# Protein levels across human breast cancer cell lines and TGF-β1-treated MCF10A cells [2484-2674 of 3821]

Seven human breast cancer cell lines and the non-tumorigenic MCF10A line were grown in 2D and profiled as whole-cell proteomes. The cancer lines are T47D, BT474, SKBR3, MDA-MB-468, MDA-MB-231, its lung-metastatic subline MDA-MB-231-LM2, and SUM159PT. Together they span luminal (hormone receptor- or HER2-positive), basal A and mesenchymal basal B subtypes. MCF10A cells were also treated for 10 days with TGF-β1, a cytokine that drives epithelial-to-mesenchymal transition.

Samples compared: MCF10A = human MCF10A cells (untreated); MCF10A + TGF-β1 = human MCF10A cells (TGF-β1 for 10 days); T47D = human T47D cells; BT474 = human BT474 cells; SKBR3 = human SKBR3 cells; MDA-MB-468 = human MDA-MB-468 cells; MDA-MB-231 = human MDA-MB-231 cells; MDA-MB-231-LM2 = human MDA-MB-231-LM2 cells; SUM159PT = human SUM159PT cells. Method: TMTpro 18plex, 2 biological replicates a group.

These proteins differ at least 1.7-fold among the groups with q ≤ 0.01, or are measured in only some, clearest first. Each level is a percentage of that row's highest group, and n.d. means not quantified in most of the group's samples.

Gene,Accession,Protein name,MCF10A,MCF10A + TGF-β1,T47D,BT474,SKBR3,MDA-MB-468,MDA-MB-231,MDA-MB-231-LM2,SUM159PT
ZNF320,A2RRD8,Zinc finger protein 320,59,57,57,100,68,72,58,56,45
UBE2H,P62256,Ubiquitin-conjugating enzyme E2 H,80,79,47,100,92,63,52,61,87
USP24,Q9UPU5,Ubiquitin carboxyl-terminal hydrolase 24,75,70,51,48,66,100,65,55,67
KIF3B,O15066,Kinesin-like protein KIF3B,70,100,90,64,47,65,68,75,65
TFCP2,Q12800,Alpha-globin transcription factor CP2,70,61,46,100,82,84,55,70,74
NFIB,O00712,Nuclear factor 1 B-type,100,50,62,63,94,86,42,41,49
EIF3E,P60228,Eukaryotic translation initiation factor 3 subunit E,79,70,60,48,56,67,100,86,69
NOB1,Q9ULX3,RNA-binding protein NOB1,100,73,65,46,82,80,48,44,71
GOLGB1,Q14789,Golgin subfamily B member 1,52,74,83,100,65,80,50,53,76
TEX264,Q9Y6I9,Testis-expressed protein 264,73,62,61,68,78,47,78,100,58
PEAK1,Q9H792,Inactive tyrosine-protein kinase PEAK1,65,83,44,45,49,62,66,72,100
RECQL5,O94762,ATP-dependent DNA helicase Q5,44,41,100,50,80,76,66,57,52
RPUSD4,Q96CM3,"Pseudouridylate synthase RPUSD4, mitochondrial",67,46,100,59,67,76,54,61,57
AKAP8,O43823,A-kinase anchor protein 8,68,60,48,100,73,89,84,67,67
MAP3K5,Q99683,Mitogen-activated protein kinase kinase kinase 5,69,58,45,45,57,100,57,65,69
AP1S1,P61966,AP-1 complex subunit sigma-1A,55,75,90,92,100,57,59,50,63
SLC25A11,Q02978,Mitochondrial 2-oxoglutarate/malate carrier protein,57,58,73,100,75,52,49,53,51
LMAN2L,Q9H0V9,VIP36-like protein,46,64,57,68,61,72,81,70,100
ZBTB21,Q9ULJ3,Zinc finger and BTB domain-containing protein 21,55,53,64,97,100,68,51,49,93
BCAP31,P51572,B-cell receptor-associated protein 31,52,56,63,49,54,100,78,70,54
PSMD9,O00233,26S proteasome non-ATPase regulatory subunit 9,70,82,86,72,46,70,97,100,75
FLAD1,Q8NFF5,FAD synthase,69,71,100,100,90,75,52,55,51
PTCD1,O75127,"Pentatricopeptide repeat-containing protein 1, mitochondrial",72,50,93,88,100,72,59,61,58
NAA25,Q14CX7,"N-alpha-acetyltransferase 25, NatB auxiliary subunit",72,57,78,84,82,49,100,70,58
KIF5B,P33176,Kinesin-1 heavy chain,75,89,56,85,49,64,91,100,77
WWC1,Q8IX03,Protein KIBRA,46,47,69,73,50,100,54,55,53
SMYD3,Q9H7B4,Histone-lysine N-methyltransferase SMYD3,71,73,59,76,43,43,91,100,53
MORC2,Q9Y6X9,ATPase MORC2,62,56,65,100,92,87,66,51,51
NASP,P49321,Nuclear autoantigenic sperm protein,69,49,53,69,52,60,100,75,76
NDOR1,Q9UHB4,NADPH-dependent diflavin oxidoreductase 1,50,62,100,53,40,43,50,59,52
EIF3H,O15372,Eukaryotic translation initiation factor 3 subunit H,71,72,62,48,67,63,100,89,63
RASA1,P20936,Ras GTPase-activating protein 1,58,83,61,49,67,67,78,88,100
PSME3,P61289,Proteasome activator complex subunit 3,82,63,89,47,46,56,100,97,81
JAGN1,Q8N5M9,Protein jagunal homolog 1,79,73,85,70,49,53,73,100,84
SNX25,Q9H3E2,Sorting nexin-25,60,84,54,100,42,59,68,80,72
PPP1R13B,Q96KQ4,Apoptosis-stimulating of p53 protein 1,59,60,100,84,55,79,44,52,60
NDUFS2,O75306,"NADH dehydrogenase [ubiquinone] iron-sulfur protein 2, mitochondrial",97,80,70,81,100,72,53,51,53
NENF,Q9UMX5,Neudesin,100,98,73,61,65,86,48,60,88
MAGT1,Q9H0U3,Dolichyl-diphosphooligosaccharide--protein glycosyltransferase subunit MAGT1,48,50,80,100,74,53,52,65,74
OSBPL8,Q9BZF1,Oxysterol-binding protein-related protein 8,62,81,51,91,52,54,100,81,71
ASPSCR1,Q9BZE9,Tether containing UBX domain for GLUT4,50,62,91,100,90,53,74,69,91
TEFM,Q96QE5,"Transcription elongation factor, mitochondrial",66,56,100,87,48,67,64,59,63
BRD4,O60885,Bromodomain-containing protein 4,55,53,48,63,55,62,100,70,74
SUMO4,Q6EEV6,Small ubiquitin-related modifier 4,54,46,82,44,68,100,82,91,73
UTP4,Q969X6,U3 small nucleolar RNA-associated protein 4 homolog,81,61,48,55,76,64,100,69,65
CARHSP1,Q9Y2V2,Calcium-regulated heat-stable protein 1,50,61,81,70,100,95,55,62,62
RRP15,Q9Y3B9,RRP15-like protein,100,53,60,61,76,91,95,76,51
CHTF8,P0CG13,Chromosome transmission fidelity protein 8 homolog,47,43,56,56,91,51,100,73,52
TRIM28,Q13263,Transcription intermediary factor 1-beta,56,50,61,89,79,100,65,56,55
COG5,Q9UP83,Conserved oligomeric Golgi complex subunit 5,56,82,88,100,78,55,48,53,60
DMAC2L,Q99766,"ATP synthase subunit s, mitochondrial",43,50,100,79,95,53,53,78,45
UBXN6,Q9BZV1,UBX domain-containing protein 6,73,100,78,80,72,80,45,69,88
KLC2,Q9H0B6,Kinesin light chain 2,67,84,50,71,50,89,100,91,65
CYB5A,P00167,Cytochrome b5,70,49,95,70,99,100,54,58,81
SUPT16H,Q9Y5B9,FACT complex subunit SPT16,75,50,54,90,84,57,100,88,72
GOPC,Q9HD26,Golgi-associated PDZ and coiled-coil motif-containing protein,66,98,54,51,61,72,100,73,99
MRPS17,Q9Y2R5,Small ribosomal subunit protein uS17m,85,59,85,77,100,48,58,52,58
TSR2,Q969E8,Pre-rRNA-processing protein TSR2 homolog,46,47,75,62,47,100,58,66,50
CPEB4,Q17RY0,Cytoplasmic polyadenylation element-binding protein 4,58,100,57,56,82,69,73,71,46
POMK,Q9H5K3,Protein O-mannose kinase,74,65,75,75,42,100,85,85,83
YWHAQ,P27348,14-3-3 protein theta,63,72,47,100,70,83,73,67,80
TPP2,P29144,Tripeptidyl-peptidase 2,63,63,58,48,100,71,78,60,65
TMED10,P49755,Transmembrane emp24 domain-containing protein 10,57,74,100,81,69,56,50,51,74
QKI,Q96PU8,KH domain-containing RNA-binding protein QKI,69,73,51,50,62,56,88,78,100
NUDT2,P50583,Bis(5'-nucleosyl)-tetraphosphatase [asymmetrical],61,71,50,87,54,59,79,100,62
CYB5R4,Q7L1T6,Cytochrome b5 reductase 4,73,84,49,59,59,86,100,76,67
SERPINB8,P50452,Serpin B8,81,100,58,47,59,50,71,75,75
CDH2,P19022,Cadherin-2,63,100,88,46,64,60,80,81,98
EFR3A,Q14156,Protein EFR3 homolog A,85,100,59,75,47,78,60,73,93
TTC4,O95801,Tetratricopeptide repeat protein 4,70,64,56,47,50,83,100,75,64
KDM4B,O94953,Lysine-specific demethylase 4B,64,65,100,78,66,46,54,61,74
SEC61A1,P61619,Protein transport protein Sec61 subunit alpha isoform 1,62,100,50,49,48,62,63,52,83
ABCB7,O75027,"Iron-sulfur clusters transporter ABCB7, mitochondrial",66,67,86,84,100,71,48,72,73
SEC24C,P53992,Protein transport protein Sec24C,50,70,100,74,98,61,62,66,57
CAP1,Q01518,Adenylyl cyclase-associated protein 1,60,100,51,51,61,97,73,67,65
PRIM2,P49643,DNA primase large subunit,73,51,93,82,54,94,98,100,70
RFC1,P35251,Replication factor C subunit 1,80,64,77,77,47,70,80,71,100
DDX50,Q9BQ39,ATP-dependent RNA helicase DDX50,64,52,71,49,61,64,87,100,59
FHOD1,Q9Y613,FH1/FH2 domain-containing protein 1,54,77,63,56,54,60,74,49,100
NOL7,Q9UMY1,U3 small nucleolar RNA-associated protein NOL7,93,61,56,51,82,95,100,80,70
SYNE2,Q8WXH0,Nesprin-2,100,65,81,94,60,73,49,65,77
RREB1,Q92766,Ras-responsive element-binding protein 1,66,49,66,100,70,97,61,67,53
DUSP3,P51452,Dual specificity protein phosphatase 3,59,100,80,62,50,61,66,79,99
METTL15,A6NJ78,12S rRNA N(4)-cytidine methyltransferase METTL15,100,69,80,63,54,99,49,49,64
LRSAM1,Q6UWE0,E3 ubiquitin-protein ligase LRSAM1,55,59,100,100,70,53,51,63,66
SNX15,Q9NRS6,Sorting nexin-15,49,67,65,100,62,94,75,80,82
CCDC51,Q96ER9,Mitochondrial potassium channel,98,70,100,62,75,46,65,83,54
SUMO3,P55854,Small ubiquitin-related modifier 3,50,47,76,41,75,53,53,100,53
GGA1,Q9UJY5,ADP-ribosylation factor-binding protein GGA1,45,55,61,68,81,100,61,59,48
TTC27,Q6P3X3,Tetratricopeptide repeat protein 27,81,62,54,50,57,55,100,72,58
MTCH1,Q9NZJ7,Mitochondrial carrier homolog 1,44,65,69,100,46,71,47,53,51
PCMT1,P22061,Protein-L-isoaspartate(D-aspartate) O-methyltransferase,58,68,53,47,100,59,63,60,59
FYTTD1,Q96QD9,UAP56-interacting factor,70,63,100,64,50,62,60,49,71
FBXO30,Q8TB52,F-box only protein 30,70,76,47,59,60,65,89,84,100
SNX19,Q92543,Sorting nexin-19,63,94,78,100,49,82,78,91,90
ALAS1,P13196,"5-aminolevulinate synthase, non-specific, mitochondrial",55,54,49,51,65,100,58,63,54
MTR,Q99707,Methionine synthase,68,100,73,50,50,56,71,79,60
HMCES,Q96FZ2,Abasic site processing protein HMCES,66,52,57,84,61,100,54,51,51
ATIC,P31939,Bifunctional purine biosynthesis protein ATIC,75,63,100,59,49,55,66,60,55
PPP1R3D,O95685,Protein phosphatase 1 regulatory subunit 3D,56,54,90,100,98,67,62,52,49
MFSD10,Q14728,Major facilitator superfamily domain-containing protein 10,95,97,100,68,54,64,62,52,67
HSD17B12,Q53GQ0,Very-long-chain 3-oxoacyl-CoA reductase,81,77,59,100,73,95,50,62,66
BZW2,Q9Y6E2,eIF5-mimic protein 1,70,52,68,70,100,86,63,50,82
ZNF326,Q5BKZ1,DBIRD complex subunit ZNF326,64,49,49,79,100,79,66,69,82
BSPRY,Q5W0U4,B box and SPRY domain-containing protein,49,48,82,75,67,100,50,52,49
AKR7A2,O43488,Aflatoxin B1 aldehyde reductase member 2,50,66,100,73,76,42,59,54,71
HIP1,O00291,Huntingtin-interacting protein 1,64,92,88,100,63,60,49,57,68
TAF9B,Q9HBM6,Transcription initiation factor TFIID subunit 9B,42,54,99,100,60,68,52,59,73
RUFY2,Q8WXA3,RUN and FYVE domain-containing protein 2,50,73,79,56,74,52,60,100,63
ARHGAP10,A1A4S6,Rho GTPase-activating protein 10,82,91,51,99,88,54,84,100,70
MRPL12,P52815,Large ribosomal subunit protein bL12m,62,47,88,61,100,60,49,59,61
FAM114A2,Q9NRY5,Protein FAM114A2,66,95,100,51,90,62,59,64,65
ADPGK,Q9BRR6,ADP-dependent glucokinase,75,93,63,61,51,58,73,100,99
USP4,Q13107,Ubiquitin carboxyl-terminal hydrolase 4,90,88,65,48,91,100,88,84,89
OGFOD1,Q8N543,Prolyl 3-hydroxylase OGFOD1,61,55,53,49,67,67,100,77,54
PLRG1,O43660,Pleiotropic regulator 1,41,41,47,39,48,84,75,100,48
COX7A2L,O14548,"Cytochrome c oxidase subunit 7A2-like, mitochondrial",85,100,82,57,74,49,71,63,73
ACLY,P53396,ATP-citrate synthase,74,83,66,58,100,54,57,50,63
NCAPG2,Q86XI2,Condensin-2 complex subunit G2,58,49,59,60,61,72,78,100,60
BRF1,Q92994,Transcription factor IIIB 90 kDa subunit,64,50,100,100,63,44,74,53,74
MRPS33,Q9Y291,Small ribosomal subunit protein mS33,100,67,67,87,90,52,53,52,55
FUCA2,Q9BTY2,Plasma alpha-L-fucosidase,53,51,86,89,73,100,66,61,92
TBPL1,P62380,TATA box-binding protein-like 1,63,66,50,53,86,53,100,79,56
EDRF1,Q3B7T1,Erythroid differentiation-related factor 1,73,56,70,48,48,47,100,74,61
USP39,Q53GS9,Ubiquitin carboxyl-terminal hydrolase 39,62,49,52,65,65,73,100,82,81
THUMPD1,Q9NXG2,THUMP domain-containing protein 1,56,59,66,100,80,49,61,60,67
PDP1,Q9P0J1,"[Pyruvate dehydrogenase [acetyl-transferring]]-phosphatase 1, mitochondrial",84,100,52,92,51,71,97,91,96
SRSF4,Q08170,Serine/arginine-rich splicing factor 4,86,75,42,67,77,82,96,71,100
EIF2AK1,Q9BQI3,Eukaryotic translation initiation factor 2-alpha kinase 1,58,52,83,91,100,67,47,49,73
ELL,P55199,RNA polymerase II elongation factor ELL,63,59,45,41,61,51,100,71,60
FAM98A,Q8NCA5,Protein FAM98A,67,100,59,49,78,67,72,52,64
SLIRP,Q9GZT3,"SRA stem-loop-interacting RNA-binding protein, mitochondrial",79,50,76,100,53,76,65,54,57
RDH11,Q8TC12,Retinol dehydrogenase 11,48,69,88,100,70,71,65,74,62
UGGT1,Q9NYU2,UDP-glucose:glycoprotein glucosyltransferase 1,64,90,76,82,100,68,50,57,88
USP25,Q9UHP3,Ubiquitin carboxyl-terminal hydrolase 25,100,90,73,47,78,79,79,77,71
STXBP1,P61764,Syntaxin-binding protein 1,59,100,51,72,92,59,87,82,76
MEN1,O00255,Menin,63,49,86,77,66,89,100,90,76
SLX9,Q9NSI2,Ribosome biogenesis protein SLX9 homolog,100,74,63,49,86,67,87,83,79
ATP13A1,Q9HD20,Endoplasmic reticulum transmembrane helix translocase,76,78,87,73,100,90,50,61,89
REXO4,Q9GZR2,RNA exonuclease 4,65,49,78,56,100,75,71,73,71
MPHOSPH10,O00566,U3 small nucleolar ribonucleoprotein protein MPP10,93,66,61,50,95,75,100,72,67
PTPN6,P29350,Tyrosine-protein phosphatase non-receptor type 6,61,46,80,97,100,70,43,44,51
RP9,Q8TA86,Retinitis pigmentosa 9 protein,47,49,74,80,100,96,79,70,52
WIPI2,Q9Y4P8,WD repeat domain phosphoinositide-interacting protein 2,50,62,67,84,100,76,57,55,58
MTFMT,Q96DP5,"Methionyl-tRNA formyltransferase, mitochondrial",100,68,53,75,64,70,43,49,70
THUMPD3,Q9BV44,tRNA (guanine(6)-N(2))-methyltransferase THUMP3,61,56,100,88,53,54,54,92,57
C5orf22,Q49AR2,UPF0489 protein C5orf22,44,45,78,100,68,65,57,67,68
KIAA1671,Q9BY89,Uncharacterized protein KIAA1671,100,73,49,79,51,79,63,66,77
UBA6,A0AVT1,Ubiquitin-like modifier-activating enzyme 6,66,100,49,80,77,70,76,88,91
AARS2,Q5JTZ9,"Alanine--tRNA ligase, mitochondrial",88,97,94,92,87,82,54,52,100
OSBPL11,Q9BXB4,Oxysterol-binding protein-related protein 11,54,64,66,70,56,100,59,40,73
SMURF2,Q9HAU4,E3 ubiquitin-protein ligase SMURF2,65,76,54,61,66,48,92,100,55
PLD3,Q8IV08,5'-3' exonuclease PLD3,51,72,68,88,52,89,80,84,100
TMEM87A,Q8NBN3,Transmembrane protein 87A,50,63,80,84,87,100,56,68,77
PTPN11,Q06124,Tyrosine-protein phosphatase non-receptor type 11,62,64,75,59,69,49,100,82,60
PSME2,Q9UL46,Proteasome activator complex subunit 2,55,51,68,96,88,78,81,80,100
ARPC5L,Q9BPX5,Actin-related protein 2/3 complex subunit 5-like protein,51,57,72,100,49,68,59,78,46
POLD2,P49005,DNA polymerase delta subunit 2,62,49,73,73,87,100,88,76,68
TUBA4A,P68366,Tubulin alpha-4A chain,68,100,50,54,56,54,59,70,76
RPA2,P15927,Replication protein A 32 kDa subunit,54,47,67,58,53,64,100,85,61
SUPV3L1,Q8IYB8,"ATP-dependent RNA helicase SUPV3L1, mitochondrial",78,61,49,67,100,63,62,70,58
ALAD,P13716,Delta-aminolevulinic acid dehydratase,56,67,100,49,81,52,67,76,83
MMS22L,Q6ZRQ5,Protein MMS22-like,70,57,56,50,56,67,100,86,57
CNOT6,Q9ULM6,CCR4-NOT transcription complex subunit 6,59,55,58,59,100,64,46,52,48
ITPR2,Q14571,"Inositol 1,4,5-trisphosphate-gated calcium channel ITPR2",68,84,100,82,50,63,55,75,95
EGLN1,Q9GZT9,Egl nine homolog 1,100,95,62,48,87,73,67,90,73
BAP1,Q92560,Ubiquitin carboxyl-terminal hydrolase BAP1,78,68,71,69,49,73,100,100,77
ATP6V0D1,P61421,V-type proton ATPase subunit d 1,63,88,100,64,61,55,53,51,72
RCL1,Q9Y2P8,RNA 3'-terminal phosphate cyclase-like protein,100,72,63,50,90,68,56,58,65
UBE3B,Q7Z3V4,Ubiquitin-protein ligase E3B,59,73,100,68,65,48,61,64,69
DSC2,Q02487,Desmocollin-2,61,45,70,79,81,100,83,70,68
TMEM165,Q9HC07,Putative divalent cation/proton antiporter TMEM165,48,61,62,57,100,55,59,56,53
SPTAN1,Q13813,"Spectrin alpha chain, non-erythrocytic 1",69,88,50,56,63,66,100,84,74
NOL11,Q9H8H0,Nucleolar protein 11,81,51,51,56,80,66,100,68,58
EIF5,P55010,Eukaryotic translation initiation factor 5,55,55,50,74,69,100,76,74,75
CADPS2,Q86UW7,Calcium-dependent secretion activator 2,53,59,63,100,56,88,40,56,75
COG2,Q14746,Conserved oligomeric Golgi complex subunit 2,54,83,75,100,71,65,62,51,55
IFI35,P80217,Interferon-induced 35 kDa protein,54,63,60,53,52,76,71,90,100
KLHL22,Q53GT1,Kelch-like protein 22,72,100,73,99,50,84,70,80,90
PCNA,P12004,Proliferating cell nuclear antigen,67,49,81,80,77,100,67,73,58
OSBPL1A,Q9BXW6,Oxysterol-binding protein-related protein 1,58,47,100,49,62,60,71,69,80
PARP1,P09874,Poly [ADP-ribose] polymerase 1,93,60,65,100,82,51,73,64,60
TPBG,Q13641,Trophoblast glycoprotein,71,100,61,55,50,96,71,72,87
NDUFA12,Q9UI09,NADH dehydrogenase [ubiquinone] 1 alpha subcomplex subunit 12,84,81,57,59,100,65,56,56,46
PPP6R2,O75170,Serine/threonine-protein phosphatase 6 regulatory subunit 2,62,72,63,84,100,87,51,60,87
EZR,P15311,Ezrin,60,53,55,54,96,100,75,67,54
TUBB6,Q9BUF5,Tubulin beta-6 chain,76,100,49,52,52,56,82,80,67
RIPK1,Q13546,Receptor-interacting serine/threonine-protein kinase 1,54,81,95,94,52,82,86,100,73
PSME1,Q06323,Proteasome activator complex subunit 1,53,49,70,100,76,67,68,69,95
HAUS1,Q96CS2,HAUS augmin-like complex subunit 1,57,56,51,46,37,63,100,86,63
COPG2,Q9UBF2,Coatomer subunit gamma-2,53,50,97,66,100,78,70,65,79